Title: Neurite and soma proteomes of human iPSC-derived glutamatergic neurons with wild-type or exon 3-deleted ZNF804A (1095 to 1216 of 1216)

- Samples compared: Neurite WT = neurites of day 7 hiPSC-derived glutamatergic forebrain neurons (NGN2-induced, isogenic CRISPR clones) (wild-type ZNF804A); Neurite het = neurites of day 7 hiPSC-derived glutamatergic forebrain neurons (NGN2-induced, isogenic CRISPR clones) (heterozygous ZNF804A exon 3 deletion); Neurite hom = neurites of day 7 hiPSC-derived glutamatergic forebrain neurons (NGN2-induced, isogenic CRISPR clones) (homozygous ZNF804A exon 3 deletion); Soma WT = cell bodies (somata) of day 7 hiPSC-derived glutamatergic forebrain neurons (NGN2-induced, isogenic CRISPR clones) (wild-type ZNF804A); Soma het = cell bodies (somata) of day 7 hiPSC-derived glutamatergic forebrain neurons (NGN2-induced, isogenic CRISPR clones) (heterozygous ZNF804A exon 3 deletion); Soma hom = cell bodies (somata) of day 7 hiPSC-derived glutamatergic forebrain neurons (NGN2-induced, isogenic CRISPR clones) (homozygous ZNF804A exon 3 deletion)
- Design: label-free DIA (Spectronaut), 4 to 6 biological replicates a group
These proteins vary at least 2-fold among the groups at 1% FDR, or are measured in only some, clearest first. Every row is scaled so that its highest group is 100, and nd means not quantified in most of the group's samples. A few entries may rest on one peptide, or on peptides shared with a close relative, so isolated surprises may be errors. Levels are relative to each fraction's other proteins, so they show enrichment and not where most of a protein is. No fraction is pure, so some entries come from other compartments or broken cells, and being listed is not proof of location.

gene,protein name,Neurite WT,Neurite het,Neurite hom,Soma WT,Soma het,Soma hom
CTNNBL1,Beta-catenin-like protein 1,43,56,59,95,100,85
GLIPR2,Golgi-associated plant pathogenesis-related protein 1,81,84,100,46,52,66
PPP5C,Serine/threonine-protein phosphatase 5,100,95,97,45,57,64
FIGNL2,Fidgetin-like protein 2,48,63,65,98,100,99
RACK1,Small ribosomal subunit protein RACK1,49,68,69,100,99,79
NUDT11,Diphosphoinositol polyphosphate phosphohydrolase 3-beta,100,96,94,66,41,66
ARL2,ADP-ribosylation factor-like protein 2,90,100,98,50,45,62
OLA1,Obg-like ATPase 1,100,86,87,46,53,57
FABP5,Fatty acid-binding protein 5,84,100,77,41,40,47
MAP1A,Microtubule-associated protein 1A,87,100,84,53,69,46
GRSF1,G-rich sequence factor 1,51,47,52,100,79,100
ENAH,Protein enabled homolog,94,100,94,48,67,59
CTSD,Cathepsin D,42,42,40,100,65,89
DCAKD,Dephospho-CoA kinase domain-containing protein,59,42,59,97,73,100
KALRN,Kalirin,90,100,92,48,61,53
GTF2F1,General transcription factor IIF subunit 1,40,64,67,88,100,91
ARPC4,Actin-related protein 2/3 complex subunit 4,85,100,93,58,49,57
SF3B6,Splicing factor 3B subunit 6,43,38,52,87,76,100
OXR1,Oxidation resistance protein 1,83,100,73,46,62,39
TAF10,Transcription initiation factor TFIID subunit 10,48,43,40,98,79,100
CNTFR,Ciliary neurotrophic factor receptor subunit alpha,74,100,88,40,71,62
LAMTOR1,Ragulator complex protein LAMTOR1,58,47,59,100,80,98
RPS15A,Small ribosomal subunit protein uS8,39,60,63,98,69,100
YEATS4,YEATS domain-containing protein 4,43,63,60,88,83,100
SYN1,Synapsin-1,100,82,92,50,52,43
AFDN,Afadin,100,98,93,52,61,49
RNPEP,Aminopeptidase B,85,100,92,53,48,41
BICD1,Protein bicaudal D homolog 1,100,99,99,43,49,42
DERA,Deoxyribose-phosphate aldolase,76,100,91,53,58,40
PLPPR3,Phospholipid phosphatase-related protein type 3,100,99,96,44,59,46
RPS18,Small ribosomal subunit protein uS13,63,49,62,100,86,100
APEX1,DNA repair nuclease/redox regulator APEX1,50,54,58,97,100,99
PFKP,"ATP-dependent 6-phosphofructokinase, platelet type",100,68,78,49,55,57
CHRDL2,Chordin-like protein 2,96,100,90,49,78,49
SNCG,Gamma-synuclein,82,100,69,43,52,51
GSPT1,Eukaryotic peptide chain release factor GTP-binding subunit ERF3A,88,100,91,54,54,46
SPNS1,Protein spinster homolog 1,44,49,47,100,78,61
SRSF4,Serine/arginine-rich splicing factor 4,50,39,45,80,100,97
RBM22,Pre-mRNA-splicing factor RBM22,57,46,58,100,92,97
RBFOX2,RNA binding protein fox-1 homolog 2,49,50,56,95,100,85
RABGGTB,Geranylgeranyl transferase type-2 subunit beta,98,92,100,70,45,55
FSD1L,FSD1-like protein,90,100,90,40,41,43
TRAK1,Trafficking kinesin-binding protein 1,100,92,79,41,57,44
LSM4,U6 snRNA-associated Sm-like protein LSm4,55,45,55,84,59,100
LASP1,LIM and SH3 domain protein 1,90,100,84,49,50,45
MRPS2,Small ribosomal subunit protein uS2m,46,44,56,100,75,91
NIF3L1,NIF3-like protein 1,89,85,100,49,61,54
DOCK11,Dedicator of cytokinesis protein 11,96,100,92,48,81,58
NUBP1,Cytosolic Fe-S cluster assembly factor NUBP1,94,100,95,40,46,55
REEP1,Receptor expression-enhancing protein 1,94,86,100,57,47,63
PRRT2,Proline-rich transmembrane protein 2,100,92,79,65,46,50
PACS2,Phosphofurin acidic cluster sorting protein 2,94,100,74,49,61,40
RABGAP1,Rab GTPase-activating protein 1,97,100,96,45,61,54
UBR7,Putative E3 ubiquitin-protein ligase UBR7,53,45,53,100,87,73
PFDN5,Prefoldin subunit 5,100,99,98,68,47,79
PGM3,Phosphoacetylglucosamine mutase,100,88,98,56,43,49
LINGO1,Leucine-rich repeat and immunoglobulin-like domain-containing nogo receptor-interacting protein 1,92,100,85,49,56,66
LAMA2,Laminin subunit alpha-2,49,63,43,100,87,87
MTMR6,"Phosphatidylinositol-3,5-bisphosphate 3-phosphatase MTMR6",89,100,91,55,62,44
AK1,Adenylate kinase isoenzyme 1,78,100,73,51,50,53
OSTF1,Osteoclast-stimulating factor 1,88,85,100,42,53,61
RABL6,Rab-like protein 6,85,100,82,58,73,47
DPH2,2-(3-amino-3-carboxypropyl)histidine synthase subunit 2,100,97,85,42,69,45
ARPC1B,Actin-related protein 2/3 complex subunit 1B,89,99,100,78,43,57
BTF3L4,Transcription factor BTF3 homolog 4,73,46,63,85,80,100
WDR41,WD repeat-containing protein 41,83,100,69,nd,43,nd
SERPINB1,Leukocyte elastase inhibitor,89,100,86,45,61,54
CTBP2,C-terminal-binding protein 2,49,53,50,100,88,99
ERLEC1,Endoplasmic reticulum lectin 1,51,65,45,81,86,100
ANKFY1,Rabankyrin-5,95,100,95,48,65,51
CIRBP,Cold-inducible RNA-binding protein,47,46,46,100,96,95
PLXNB2,Plexin-B2,76,100,79,45,71,43
VAMP2,Vesicle-associated membrane protein 2,100,89,81,50,59,66
DNAJC3,DnaJ homolog subfamily C member 3,44,63,52,79,82,100
VIPAS39,Spermatogenesis-defective protein 39 homolog,98,89,100,51,44,83
DDX50,ATP-dependent RNA helicase DDX50,44,48,44,67,100,98
ACAD8,"Isobutyryl-CoA dehydrogenase, mitochondrial",46,78,73,100,96,80
ROCK1,Rho-associated protein kinase 1,82,96,100,44,70,67
PPM1A,Protein phosphatase 1A,90,100,90,48,56,53
CTSA,Lysosomal protective protein,43,52,52,84,89,100
STMN4,Stathmin-4,100,93,95,82,46,60
TIA1,Cytotoxic granule associated RNA binding protein TIA1,44,48,53,80,100,91
VANGL2,Vang-like protein 2,81,85,100,48,48,59
AP3D1,AP-3 complex subunit delta-1,100,88,85,48,58,46
TIGAR,"Fructose-2,6-bisphosphatase TIGAR",90,100,94,55,61,49
LONP2,"Lon protease homolog 2, peroxisomal",44,47,64,76,100,82
PPP1R12A,Protein phosphatase 1 regulatory subunit 12A,100,92,80,62,48,49
PPFIA2,Liprin-alpha-2,92,100,84,50,71,50
MAB21L1,Putative nucleotidyltransferase MAB21L1,49,56,59,100,89,85
VAT1L,Synaptic vesicle membrane protein VAT-1 homolog-like,95,100,91,49,47,48
NFU1,"NFU1 iron-sulfur cluster scaffold homolog, mitochondrial",49,63,54,67,100,86
TSC2,Tuberin,94,100,87,47,57,52
SCG3,Secretogranin-3,81,100,95,58,49,53
PRKAG1,5'-AMP-activated protein kinase subunit gamma-1,91,89,100,50,55,47
PRKCI,Protein kinase C iota type,100,65,84,65,48,57
DCHS1,Protocadherin-16,83,100,78,46,60,56
LDLR,Low-density lipoprotein receptor,98,100,93,46,61,57
HSPA5,Endoplasmic reticulum chaperone BiP,50,56,53,84,77,100
EXOC8,Exocyst complex component 8,88,100,86,49,57,61
SCUBE1,"Signal peptide, CUB and EGF-like domain-containing protein 1",84,100,48,nd,nd,nd
JPT2,Jupiter microtubule associated homolog 2,100,92,81,52,46,54
PDHX,"Pyruvate dehydrogenase protein X component, mitochondrial",48,56,51,100,70,85
SEC61A1,Protein transport protein Sec61 subunit alpha isoform 1,50,53,49,100,88,92
CRYZL1,Quinone oxidoreductase-like protein 1,81,100,82,46,53,61
RPS12,Small ribosomal subunit protein eS12,52,52,50,97,68,100
POP1,Ribonucleases P/MRP protein subunit POP1,53,54,46,97,100,93
RPA2,Replication protein A 32 kDa subunit,49,100,80,nd,69,nd
CYC1,"Cytochrome c1, heme protein, mitochondrial",68,47,70,92,100,88
MYL6,Myosin light polypeptide 6,88,100,93,71,47,62
GOLGA2,Golgin subfamily A member 2,49,47,52,100,85,85
SAMHD1,Deoxynucleoside triphosphate triphosphohydrolase SAMHD1,56,48,55,100,96,81
PIN1,Peptidyl-prolyl cis-trans isomerase NIMA-interacting 1,100,72,93,47,56,53
TRAPPC2/TRAPPC2B,Trafficking protein particle complex subunit 2,48,100,73,nd,nd,nd
SEPTIN8,Septin-8,65,85,100,nd,49,nd
ACAP3,"Arf-GAP with coiled-coil, ANK repeat and PH domain-containing protein 3",100,89,93,50,65,51
AIP,AH receptor-interacting protein,82,100,86,69,48,72
TPPP3,Tubulin polymerization-promoting protein family member 3,71,100,71,nd,49,nd
NEMF,Ribosome quality control complex subunit NEMF,98,100,80,49,58,53
DIP2B,Disco-interacting protein 2 homolog B,90,94,100,50,62,51
ACOT1,Acyl-coenzyme A thioesterase 1,54,68,50,86,100,83
LIMK1,LIM domain kinase 1,100,98,100,nd,49,74
DNAJC5,DnaJ homolog subfamily C member 5,100,99,98,64,56,49